Proteins released into culture medium by calf knee articular cartilage explants after mechanical injury, inflammatory cytokines and dexamethasone

Cartilage disks from the knee (femoropatellar groove) of 1–2-week-old calves were cultured for about three weeks in serum-free medium. They were left untreated, given a single compressive impact injury, exposed to the inflammatory cytokines TNFα and IL-6 with soluble IL-6 receptor, or given both, each with or without 100 nM dexamethasone. This is a model of post-traumatic osteoarthritis. Proteins in the medium collected between days 4 and 20 were analysed, so the data reflect what the tissue released or secreted rather than its total content.

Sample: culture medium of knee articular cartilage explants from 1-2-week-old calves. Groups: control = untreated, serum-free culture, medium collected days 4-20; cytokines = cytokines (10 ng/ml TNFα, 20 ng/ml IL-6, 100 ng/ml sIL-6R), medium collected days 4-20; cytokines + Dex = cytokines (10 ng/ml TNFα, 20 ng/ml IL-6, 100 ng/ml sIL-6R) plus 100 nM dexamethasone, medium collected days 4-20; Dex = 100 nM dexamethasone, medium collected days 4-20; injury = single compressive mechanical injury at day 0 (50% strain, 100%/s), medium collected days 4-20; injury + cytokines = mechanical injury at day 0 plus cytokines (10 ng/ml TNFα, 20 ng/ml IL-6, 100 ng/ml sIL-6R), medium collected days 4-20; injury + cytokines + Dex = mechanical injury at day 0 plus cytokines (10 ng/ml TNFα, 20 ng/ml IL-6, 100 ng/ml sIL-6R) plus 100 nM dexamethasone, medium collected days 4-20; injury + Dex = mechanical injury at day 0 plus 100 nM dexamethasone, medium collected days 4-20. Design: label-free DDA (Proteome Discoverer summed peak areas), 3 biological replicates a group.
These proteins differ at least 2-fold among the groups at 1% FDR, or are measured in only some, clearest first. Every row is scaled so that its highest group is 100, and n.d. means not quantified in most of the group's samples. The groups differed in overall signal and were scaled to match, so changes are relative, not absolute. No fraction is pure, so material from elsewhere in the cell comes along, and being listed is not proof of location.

gene_name,protein,control,cytokines,cytokines + Dex,Dex,injury,injury + cytokines,injury + cytokines + Dex,injury + Dex
ECM1,ECM1 protein,<1,34,57,<1,<1,49,100,2
LOC100848085,Matrix metalloproteinase,<1,76,7,<1,1,100,9,<1
SAA3,Serum amyloid A-3 protein,<1,63,65,2,<1,84,100,3
SPON1,Spondin-1,10,1,31,29,10,5,74,100
CCN2,CCN family member 2,3,3,100,90,2,1,61,89
CHI3L1,Chitinase-3-like protein 1,3,99,41,3,3,100,51,3
H1-3,Histone H1.3,11,44,32,2,24,100,87,7
LTBP2,Latent-transforming growth factor beta-binding protein 2,8,56,45,2,8,100,67,6
SERPINE1,Plasminogen activator inhibitor 1,2,10,33,16,8,23,100,39
VCAM1,Vascular cell adhesion molecule-1 7D variant,4,98,6,5,3,100,6,8
GSN,Gelsolin,14,7,34,60,13,6,51,100
C1S,Complement C1s subcomponent,8,72,44,12,4,100,53,9
CFB,Complement factor B,2,45,46,1,<1,100,65,<1
THBS2,Thrombospondin-2,18,41,1,3,65,100,3,4
SPARC,SPARC,30,6,25,77,34,11,40,100
IGFBP5,Insulin-like growth factor-binding protein 5,36,67,4,14,29,100,7,20
IGFBP4,Insulin-like growth factor-binding protein 4,100,9,<1,1,90,8,3,<1
ELN,Elastin,20,2,12,34,34,4,37,100
SOD2,"Superoxide dismutase [Mn], mitochondrial",5,91,66,7,5,100,94,5
EDIL3,EGF like repeats and discoidin domains 3,100,6,8,20,50,10,9,21
LTBP1,Uncharacterized protein,4,100,71,42,6,99,41,32
NPTX2,Neuronal pentraxin 2,2,<1,11,65,2,2,16,100
MMP3,Matrix metalloproteinase,6,93,8,2,26,100,26,5
APOD,Apolipoprotein D,2,16,42,6,10,46,100,19
SERPING1,Uncharacterized protein,13,84,51,7,22,100,31,5
GDF6,Growth/differentiation factor 6,4,83,16,1,40,100,16,3
CLSTN1,Calsyntenin 1,64,8,35,89,65,17,38,100
FN1,Embryo-specific fibronectin 1 transcript variant,8,8,44,34,13,22,100,89
CDON,"Cell adhesion associated, oncogene regulated",81,7,2,19,100,11,4,12
INHBA,Inhibin beta A chain,1,31,10,5,22,100,27,6
EGFR,Receptor protein-tyrosine kinase,54,8,46,100,51,4,35,75
TNFRSF6B,TNF receptor superfamily member 6b,3,7,74,9,8,14,100,26
GPC1,Glypican-1,89,17,8,7,100,20,20,15
LMNB2,Uncharacterized protein,12,39,43,11,69,94,100,65
IGFBP7,Insulin like growth factor binding protein 7,50,13,73,100,35,9,93,91
CD109,CD109 molecule,36,11,31,52,44,33,61,100
COL9A3,Collagen type IX alpha 3 chain,92,11,35,95,70,15,37,100
COL2A1,Collagen alpha-1(II) chain,78,11,29,79,75,25,47,100
NUCB1,Nucleobindin-1,98,31,14,23,100,45,19,26
SEMA3C,Semaphorin-3C,30,27,11,16,99,100,59,63
COL6A2,Collagen type VI alpha 2 chain,17,42,53,13,49,100,94,57
PLOD1,"Procollagen-lysine,2-oxoglutarate 5-dioxygenase 1",38,12,30,83,40,16,29,100
CNMD,Leukocyte cell-derived chemotaxin 1,100,6,6,25,57,13,22,21
SUSD5,Sushi domain containing 5,100,12,23,40,78,24,43,55
CGREF1,Cell growth regulator with EF-hand domain 1,84,10,24,63,99,13,24,100
TNFRSF11B,Tumor necrosis factor receptor superfamily member 11B,21,19,9,10,100,100,30,20
LOX,LOX protein,64,13,64,98,68,16,72,100
AEBP1,AE binding protein 1,100,14,18,41,90,27,21,43
IGF2,Insulin-like growth factor 2,100,27,8,49,97,21,18,68
PENK,Proenkephalin-A,3,10,8,8,30,100,31,19
COL1A1,Collagen alpha-1(I) chain,32,11,23,71,49,18,44,100
CLEC11A,C-type lectin domain containing 11A,67,11,5,23,100,36,22,44
SCG5,Secretogranin V,100,6,3,14,32,3,5,10
BMP1,Metalloendopeptidase,12,47,17,15,25,100,37,30
PROS1,Vitamin K-dependent protein S,100,19,15,39,80,19,18,50
H2AZ1,Histone H2A.Z,12,32,39,13,36,68,100,28
COL9A1,Collagen type IX alpha 1 chain,100,15,44,56,65,25,47,64
SCRG1,SCRG1 protein,72,17,41,72,66,21,61,100
PTX3,Pentraxin-related protein PTX3,13,7,100,73,16,14,62,43
LMNB1,Uncharacterized protein,18,29,37,21,79,91,100,79
VASN,Uncharacterized protein,19,54,26,15,29,100,36,18
SULF2,Sulfatase 2,80,7,7,9,100,13,11,16
STC2,Stanniocalcin 2,68,28,16,99,89,28,11,100
NT5E,5'-nucleotidase,40,30,8,6,100,93,20,21
ADM,Pro-adrenomedullin,68,19,21,80,100,40,28,96
MFAP2,Microfibrillar-associated protein 2,89,19,35,67,100,56,64,99
CTHRC1,Collagen triple helix repeat containing 1,67,12,14,15,100,33,33,38
LOC531990,Histone H3,25,30,42,20,51,70,100,36
CHST11,Carbohydrate sulfotransferase,51,15,32,74,54,21,49,100
XYLT1,Xylosyltransferase 1,81,16,32,64,96,30,55,100
CCDC80,CCDC80 protein,9,23,20,10,39,100,99,46
RPLP0,60S acidic ribosomal protein P0,40,100,91,48,11,18,5,13
CAPG,Macrophage-capping protein,14,54,45,40,35,100,62,72
IGFBP3,Insulin-like growth factor-binding protein 3,3,3,17,30,14,20,55,100
F1N3L5,Uncharacterized protein,100,29,22,15,34,29,38,12
OLFML3,Olfactomedin-like protein 3,11,69,6,4,20,100,19,10
COL11A1,Collagen alpha-1(XI) chain,89,23,25,52,100,53,47,88
SMOC1,SPARC related modular calcium binding 1,100,19,31,48,94,31,42,55
COL9A2,Collagen type IX alpha 2 chain,100,20,22,38,74,34,22,27
HTRA1,Serine protease HTRA1,93,24,21,42,100,36,32,59
APOE,Apolipoprotein E,100,24,20,32,79,26,23,33
ANXA1,Annexin,42,19,36,35,88,62,100,80
PAM,Peptidyl-glycine alpha-amidating monooxygenase,63,26,19,41,100,50,33,73
EEF1G,Elongation factor 1-gamma,19,100,54,27,13,56,10,5
COL5A1,Collagen type V alpha 1 chain,90,24,18,39,100,55,34,55
TGFB2,Transforming growth factor beta-2 proprotein,36,25,12,19,52,100,76,68
SRPX2,Sushi repeat-containing protein SRPX2,61,10,22,99,71,12,60,100
TARS1,"Threonine--tRNA ligase 1, cytoplasmic",28,100,87,67,6,57,15,22
LOC100337407,Histone H4,31,27,41,23,55,70,100,41
S100A2,Protein S100-A2,12,67,22,8,42,100,35,21
SERPINH1,Serpin H1,29,24,28,32,75,56,96,100
GAS6,Growth arrest specific 6,100,28,17,22,100,44,31,29
SF3B2,Splicing factor 3b subunit 2,7,39,39,18,57,80,82,100
COL16A1,Collagen type XVI alpha 1 chain,100,23,31,47,86,40,47,47
HIST1H2BM,Histone H2B,31,35,46,19,52,77,100,48
LOXL3,Lysyl oxidase like 3,42,19,37,60,54,41,69,100
MGP,Matrix Gla protein,100,21,24,48,65,36,38,73
PGM1,Phosphoglucomutase-1,59,88,80,100,12,45,33,53
ADAMTSL4,ADAMTS like 4,20,55,77,31,22,85,100,43
LMNA,Lamin A/C,30,53,47,28,73,95,100,69
OAT,"Ornithine aminotransferase, mitochondrial",14,98,57,25,18,100,45,19
LOXL2,Lysyl oxidase homolog 2,74,22,28,51,100,43,45,67
HAPLN3,Hyaluronan and proteoglycan link protein 3,37,92,51,15,23,100,61,15
B2M,Beta-2-microglobulin,34,58,28,19,35,100,47,26
LOC788457,Uncharacterized protein,41,90,81,100,15,60,51,45
ALDOC,Fructose-bisphosphate aldolase,57,58,75,100,15,22,19,40
BGN,Biglycan,76,28,40,52,94,62,73,100
LUM,Lumican,35,33,25,19,41,100,93,64
DBI,Acyl-CoA-binding protein,47,58,61,100,15,34,49,42
APP,Amyloid beta (A4) protein,100,33,21,15,90,56,22,18
MIA,Melanoma-derived growth regulatory protein,100,19,38,67,89,48,59,83
FKBP9,Peptidyl-prolyl cis-trans isomerase FKBP9,32,21,23,20,90,46,52,100
CKAP4,Cytoskeleton associated protein 4,26,31,42,36,73,70,95,100
PPIA,Peptidyl-prolyl cis-trans isomerase A,34,72,100,53,13,44,27,18
CYTL1,Cytokine like 1,100,28,41,59,87,43,71,80
LAMC1,Laminin subunit gamma 1,18,53,56,9,33,80,100,9
ENPP2,Autotaxin,100,28,12,52,69,61,18,47
FBN1,Fibrillin-1,43,46,13,14,36,100,26,26
GSTM2,Uncharacterized protein,77,84,89,100,23,32,24,34
PDGFRL,Platelet-derived growth factor receptor-like protein,89,29,37,67,100,48,55,99
GDI1,Rab GDP dissociation inhibitor alpha,64,56,65,100,21,23,25,50
COL6A1,Collagen type VI alpha 1 chain,30,38,60,36,53,90,100,88
GREM1,Gremlin,100,18,24,24,60,28,28,25
CLIC4,Chloride intracellular channel protein 4,38,39,62,100,52,32,68,94
DAG1,Dystroglycan,51,41,25,37,91,100,53,71
EFEMP2,EGF-containing fibulin-like extracellular matrix protein 2,82,32,36,46,100,61,60,63
TMA7,Translation machinery-associated protein 7,36,31,47,30,93,80,100,88
SMOC2,Uncharacterized protein,100,27,27,30,97,59,60,41
ANXA2,Annexin A2,33,35,46,47,60,65,100,87
RBMX,"RNA-binding motif protein, X chromosome",27,39,54,37,78,68,92,100
CD9,CD9 antigen,67,68,45,20,76,100,65,26
MFGE8,Lactadherin,100,20,24,30,52,35,44,29
EIF4B,Eukaryotic translation initiation factor 4B,33,47,40,54,15,20,30,100
GRN,Granulin precursor,55,53,18,34,100,54,43,68
PHGDH,D-3-phosphoglycerate dehydrogenase,50,100,79,43,67,20,6,28
ATP5A1,ATP synthase subunit alpha,10,53,39,11,42,100,60,49
MATN3,Matrilin 3,40,48,43,29,37,100,93,37
CLEC3B,Tetranectin,61,24,26,42,100,40,36,68
CFDP2,Craniofacial development protein 2,38,100,97,71,14,81,23,43
RAD23B,UV excision repair protein RAD23 homolog B,72,76,77,100,54,13,15,35
PGD,"6-phosphogluconate dehydrogenase, decarboxylating",26,100,60,43,15,68,21,13
FABP5,Fatty acid-binding protein 5,48,71,78,100,20,22,25,29
LOC786929,Large ribosomal subunit protein uL11,49,87,100,74,21,61,49,26
ME1,Malic enzyme,59,66,67,100,27,23,17,33
COL3A1,Collagen alpha-1(III) chain,100,43,26,21,55,97,64,28
EEF1D,Elongation factor 1-delta,26,67,39,18,40,100,58,49
LANCL1,Glutathione S-transferase LANCL1,68,76,96,100,11,16,15,32
COMP,Cartilage oligomeric matrix protein,64,34,43,72,80,56,79,100
QSOX1,Sulfhydryl oxidase,64,30,34,37,60,74,100,48
ANP32A,Acidic leucine-rich nuclear phosphoprotein 32 family member A,61,79,89,100,25,53,29,29
EPYC,Epiphycan,91,36,60,67,88,59,98,100
LGALS3,Galectin,26,48,58,47,67,100,99,85
MAN1A1,"alpha-1,2-Mannosidase",59,29,20,26,93,100,60,58
HDGF,Hepatoma-derived growth factor,54,61,66,100,25,21,21,25
ERP29,Endoplasmic reticulum resident protein 29,70,68,86,100,29,36,25,31
PGM3,Phosphoacetylglucosamine mutase,62,72,77,100,20,36,31,42
C3,Complement C3,36,63,62,21,36,92,100,30
FMOD,Fibromodulin,92,39,40,44,100,71,72,72
RPL10A,Large ribosomal subunit protein uL1,52,100,79,77,28,46,22,28
HMGB1,High mobility group protein B1,24,52,63,43,41,82,100,71
COPB2,Coatomer subunit beta',12,70,74,19,66,100,100,77
TNC,Tenascin C,35,57,41,30,34,97,100,41
COL6A3,Collagen type VI alpha 3 chain,43,42,49,49,77,85,100,90
DCN,Decorin,73,32,48,47,79,56,96,100
FSTL1,Follistatin-related protein 1,47,33,50,62,61,58,73,100
HNRNPA3,Uncharacterized protein,24,74,100,69,75,64,88,87
HIST1H2AC,Histone H2A,19,30,53,20,77,100,87,55
COL15A1,Collagen type XV alpha 1 chain,71,51,34,40,88,100,91,60
PPIB,Peptidyl-prolyl cis-trans isomerase B,79,40,57,78,84,57,90,100
LOC504773,Regakine-1,100,25,42,48,81,46,64,83
ARHGDIA,Rho GDP-dissociation inhibitor 1,51,86,91,100,24,55,59,61
BLVRB,Flavin reductase (NADPH),57,100,99,78,19,31,23,43
SOD3,Superoxide dismutase,89,29,34,83,100,43,60,70
HPRT1,Hypoxanthine-guanine phosphoribosyltransferase,37,15,31,53,36,25,26,100
PXYLP1,2-phosphoxylose phosphatase 1,95,46,15,48,100,60,17,58
MDH1,"Malate dehydrogenase, cytoplasmic",71,78,82,100,32,41,33,43
HIST1H2AJ,Histone H2A,23,40,46,23,63,100,86,52
CYR61,Cysteine rich angiogenic inducer 61,35,28,30,70,70,43,48,100
PNP,Purine nucleoside phosphorylase,32,79,56,48,24,100,93,38
NME2,Nucleoside diphosphate kinase B,68,79,85,100,40,51,23,50
COL11A2,Collagen alpha-2(XI) chain,96,37,42,41,100,75,70,65
AKR1A1,Aldo-keto reductase family 1 member A1,61,69,70,100,27,28,30,47
CHAD,Chondroadherin,100,38,57,54,98,78,97,60
E1B9F6,Elongation factor 1-alpha,29,55,50,55,89,82,93,100
TIMP2,Metalloproteinase inhibitor 2,100,32,52,52,90,62,70,93
CSPG4,Chondroitin sulfate proteoglycan 4,65,54,39,70,100,88,67,96
PARK7,Parkinson disease protein 7 homolog,66,66,76,100,30,40,36,39
F1MNQ4,Superoxide dismutase,59,66,78,100,31,48,54,51
GLG1,Golgi glycoprotein 1,48,25,40,51,100,56,56,99
PDIA4,Protein disulfide-isomerase A4,72,86,82,100,35,48,27,33
PGLYRP1,Peptidoglycan recognition protein 1,97,34,66,74,91,62,98,100
CILP2,Cartilage intermediate layer protein 2,89,36,48,68,100,58,95,76
RCN3,Reticulocalbin-3,46,34,46,45,73,63,85,100
MFI2,Melanotransferrin,88,52,40,61,100,82,58,97
GPI,Glucose-6-phosphate isomerase,67,64,73,100,32,44,41,58
PLXDC2,Plexin domain containing 2,100,29,31,43,51,29,35,20
NAGA,Alpha-N-acetylgalactosaminidase,100,59,35,90,97,39,19,76
GALNT2,Polypeptide N-acetylgalactosaminyltransferase,100,22,33,55,52,36,31,57
PCOLCE,Procollagen C-endopeptidase enhancer,79,34,41,57,100,62,75,73
HSP90AB1,Heat shock protein HSP 90-beta,21,100,85,30,19,38,13,22
SCUBE3,"Signal peptide, CUB domain and EGF like domain containing 3",41,31,25,43,74,100,63,72
SERPINE2,Serpin family E member 2,55,30,45,45,86,70,100,62
TALDO1,Transaldolase,74,77,74,100,31,38,31,41
EFEMP1,EGF-containing fibulin-like extracellular matrix protein 1,21,28,57,51,22,53,100,40
CALR,CALR protein,71,91,100,79,35,47,38,43
YWHAG,14-3-3 protein gamma,68,74,86,100,36,44,27,41
LRP1,LDL receptor related protein 1,39,50,37,28,72,87,100,13
SAFB,Uncharacterized protein,26,83,42,35,71,76,78,100
HNRNPA1,Heterogeneous nuclear ribonucleoprotein A1,57,83,100,77,30,60,40,36
PRG4,Proteoglycan 4,57,22,41,100,34,24,33,42
AK1,Adenylate kinase isoenzyme 1,80,70,81,100,41,37,32,53
COL12A1,Collagen alpha-1(XII) chain,79,44,56,42,86,75,100,58
ST13,Heat shock 70kD protein binding protein,61,82,83,100,32,38,35,43
YWHAQ,14-3-3 protein theta,51,62,76,100,50,51,34,69
RCN1,Reticulocalbin 1,45,44,57,41,64,71,100,66
TMSB4X,Uncharacterized protein,70,41,95,100,23,22,37,61
GLOD4,Glyoxalase domain containing 4,35,44,60,100,38,22,20,99
LDHB,L-lactate dehydrogenase B chain,63,75,76,100,37,55,40,44
MYDGF,Myeloid-derived growth factor,59,90,58,100,25,42,22,25
HSPE1,"10 kDa heat shock protein, mitochondrial",35,74,77,54,69,100,100,92
RPS27A,Ubiquitin-ribosomal protein eS31 fusion protein,95,45,52,84,91,57,100,76
PLEC,Plectin,47,93,63,40,54,100,45,34
BRN,Brain ribonuclease,83,40,70,74,89,77,100,88
TIMP1,Metalloproteinase inhibitor 1,57,36,55,52,78,51,65,100
FRZB,Secreted frizzled-related protein 3,99,42,56,56,77,71,100,71
DDAH1,"N(G),N(G)-dimethylarginine dimethylaminohydrolase 1",66,71,74,100,26,35,30,34
PGK1,Phosphoglycerate kinase 1,63,90,100,100,41,53,45,53
HSP90B1,Endoplasmin,64,100,83,87,52,57,39,58
COL14A1,Collagen type XIV alpha 1 chain,88,58,55,40,95,100,95,65
SCIN,Scinderin,61,69,66,100,61,38,28,88
LGALS1,Galectin-1,40,100,51,47,39,92,28,34
PRDX6,Peroxiredoxin-6,56,60,61,100,32,26,33,63
LCN2,Lipocalin 2,29,77,82,27,50,71,100,47
PLAUR,Urokinase plasminogen activator surface receptor,34,46,40,39,88,100,57,52
P4HA2,Prolyl 4-hydroxylase subunit alpha 2,94,38,30,77,100,33,46,82
HNRNPD,HNRNPD protein,65,89,99,100,39,51,35,50
TUBA1D,Tubulin alpha-1D chain,50,100,70,37,95,72,37,53
THBS1,Thrombospondin-1,86,42,45,47,100,71,92,97
HNRPDL,Heterogeneous nuclear ribonucleoprotein D like,43,100,88,60,17,35,25,41
HNRNPA2B1,Heterogeneous nuclear ribonucleoproteins A2/B1,55,100,88,74,27,51,46,48
ENO1,Alpha-enolase,63,65,69,100,45,53,43,60
OGN,Mimecan,100,44,67,76,92,66,95,98
TPI1,Triosephosphate isomerase,73,70,83,100,42,48,44,47
PDIA6,PDIA6 protein,69,76,93,100,39,54,36,44
CFI,Complement factor I,48,37,25,34,55,100,42,45
CDC37,Hsp90 co-chaperone Cdc37,53,61,100,59,34,49,20,41
CLU,Clusterin,100,99,68,47,61,79,59,35
HSPG2,Heparan sulfate proteoglycan 2,100,59,60,48,91,100,97,65
LDHA,L-lactate dehydrogenase A chain,70,85,62,100,43,89,46,59
YWHAE,14-3-3 protein epsilon,66,85,82,100,38,56,51,49
THBS4,Thrombospondin-4,85,40,51,61,97,55,100,87
VCAN,Versican core protein,100,50,19,63,66,71,34,55
LASP1,LIM and SH3 domain protein 1,46,81,100,96,44,45,48,57
NUCKS1,Nuclear ubiquitous casein and cyclin-dependent kinase substrate 1,76,81,94,100,34,31,39,29
SFPQ,Splicing factor proline and glutamine rich,82,100,40,54,14,57,76,66
PCMT1,Protein-L-isoaspartate O-methyltransferase,29,66,88,100,24,41,32,19
NUCB2,Nucleobindin 2,100,51,58,81,69,42,44,69
RPS12,Small ribosomal subunit protein eS12,65,98,100,96,31,29,27,25
VIT,Vitrin,78,41,53,69,92,65,100,70
LECT2,Leukocyte cell-derived chemotaxin-2,100,39,59,54,96,74,99,64
NID2,Nidogen 2,94,54,60,47,100,92,100,64
FBLN7,Fibulin 7,100,44,59,78,87,53,69,80
ALDOA,Fructose-bisphosphate aldolase,62,68,67,100,45,55,46,53
RPS21,Small ribosomal subunit protein eS21,64,86,96,100,49,40,41,51
FLNC,Filamin C,27,49,59,28,57,100,59,53
PSMB5,Proteasome subunit beta type-5,33,76,100,69,23,44,36,72
CPXM1,CPXM1 protein,63,28,37,62,83,47,58,100
PEBP1,Phosphatidylethanolamine-binding protein 1,76,66,75,100,39,40,64,57
IGFBP6,Insulin-like growth factor-binding protein 6,81,35,48,52,60,58,67,100
HSPA8,Heat shock cognate 71 kDa protein,45,100,78,65,49,82,51,47
RNASE4,Ribonuclease 4,85,46,62,52,81,88,100,68
TKT,TKT protein,79,100,94,93,42,63,55,47
LAMA4,Uncharacterized protein,100,54,46,34,70,62,57,32
DDX39B,Spliceosome RNA helicase DDX39B,63,92,100,83,53,26,18,41
GANAB,Glucosidase II alpha subunit,97,100,97,96,54,53,39,52
S100A4,Protein S100-A4,43,64,34,45,70,100,68,67
SERPINB1,Leukocyte elastase inhibitor,100,31,34,52,38,45,67,63
PRKCSH,Glucosidase 2 subunit beta,80,87,100,91,48,61,42,55
EIF5A,Eukaryotic translation initiation factor 5A-1,88,82,100,82,41,41,26,31
CLEC3A,C-type lectin domain family 3 member A,63,39,43,74,100,69,92,73
UGP2,UTP--glucose-1-phosphate uridylyltransferase,63,65,88,100,43,49,53,63
ACAN,Aggrecan core protein,57,55,62,48,58,100,94,54
F1MKS3,Uncharacterized protein,74,76,100,83,40,43,31,52
ANXA8,Annexin A8,45,67,47,60,74,100,79,85
RARRES2,Retinoic acid receptor responder protein 2,100,41,59,63,85,89,75,71
PSAP,Prosaposin,100,56,25,54,77,48,47,70
CRYZ,Zeta-crystallin,56,80,76,100,31,28,42,38
YWHAB,14-3-3 protein beta/alpha,57,76,84,100,45,62,51,61
CAPZB,F-actin-capping protein subunit beta,40,68,78,100,20,51,23,30
MATN1,Matrilin-1,100,53,50,49,92,76,75,64
MATN2,Uncharacterized protein,47,48,38,40,65,100,91,49
RUSC1,Uncharacterized protein,50,65,71,100,43,52,33,52
MATN4,Matrilin 4,79,61,55,48,78,100,94,56
C1QA,Complement C1q subcomponent subunit A,61,40,53,52,56,61,100,71
YBX1,Nuclease-sensitive element-binding protein 1,36,55,77,53,61,73,80,100
UBE2N,Ubiquitin-conjugating enzyme E2 N,68,60,76,100,29,36,41,59
GDI2,Rab GDP dissociation inhibitor beta,88,66,66,97,69,46,54,100
FKBP10,Peptidyl-prolyl cis-trans isomerase FKBP10,39,49,51,40,89,59,61,100
EZR,Ezrin,49,48,56,100,79,47,73,88
PLOD2,PLOD2 protein,48,47,47,56,89,65,75,100
CTSB,Cathepsin B,72,100,61,95,61,84,43,68
YWHAZ,14-3-3 protein zeta/delta,62,70,74,100,47,54,51,61
ANGPTL1,Angiopoietin-related protein 1,82,61,48,57,86,100,81,77
FSCN1,Fascin,62,98,100,78,47,50,28,59
GSTP1,Glutathione S-transferase P,68,100,78,87,45,87,52,51
NPC2,NPC intracellular cholesterol transporter 2,31,49,49,32,54,100,72,82
MAP4,Microtubule-associated protein,38,98,100,81,38,52,50,55
SDF4,45 kDa calcium-binding protein,48,39,35,26,100,71,48,40
DPYSL2,Dihydropyrimidinase-related protein 2,100,29,55,82,83,50,66,79
PSMB4,Proteasome subunit beta type-4,30,89,100,69,55,50,74,51
ANG2,ANG2 protein,61,31,49,61,79,55,79,100
HSP90AA1,Heat shock protein HSP 90-alpha,75,100,83,66,43,58,60,47
CAPN2,Calpain-2 catalytic subunit,26,89,100,70,41,71,47,47
MYL6,Myosin light polypeptide 6,45,80,74,62,65,100,95,83
KHSRP,KH-type splicing regulatory protein,26,90,86,54,34,100,80,91
TXNDC5,Thioredoxin domain containing 5,76,84,100,99,42,48,38,63
FLNB,Filamin B,51,80,71,48,100,95,79,80
CCL16,C-C motif chemokine,67,26,43,38,100,56,65,27
CFL1,Cofilin-1,62,91,94,100,46,63,61,64
PCBP1,Poly(rC)-binding protein 1,31,74,67,74,65,67,53,100
SCUBE2,"Signal peptide, CUB domain and EGF like domain containing 2",82,49,49,55,80,100,41,42
F1N2N1,Uncharacterized protein,76,100,60,40,60,95,49,46
FUBP1,Uncharacterized protein,80,100,89,94,58,40,71,32
ACTR3,Actin-related protein 3,35,60,79,53,68,59,100,70
PRDX2,Peroxiredoxin-2,63,100,79,97,46,73,63,58
ANG1,Angiogenin-1,79,48,76,70,77,81,100,96
RPS20,Small ribosomal subunit protein uS10,100,36,46,40,98,53,49,53
PLOD3,"Procollagen-lysine,2-oxoglutarate 5-dioxygenase 3",73,50,51,50,100,65,80,97
SPP1,Osteopontin,46,69,40,50,53,100,92,64
SRSF1,Serine/arginine-rich splicing factor 1,100,95,85,85,48,66,59,75
LTBP4,Latent transforming growth factor beta binding protein 4,100,50,42,61,65,69,74,66
SEC23A,Protein transport protein Sec23A,65,76,95,44,100,47,45,62
HNRNPAB,Heterogeneous nuclear ribonucleoprotein A/B,82,77,100,82,49,52,45,56

Markers of the cytokine response, including MMP3, CHI3L1, VCAM1 and the complement proteins C1s and factor B, peak with cytokines. Adding dexamethasone lowers several of them sharply, while serum amyloid A-3 stays high or rises with cytokines plus dexamethasone. CCN2 (CTGF), a known glucocorticoid-induced gene, is highest in the dexamethasone-containing groups, and histones are more abundant in medium from injured explants, consistent with cell damage.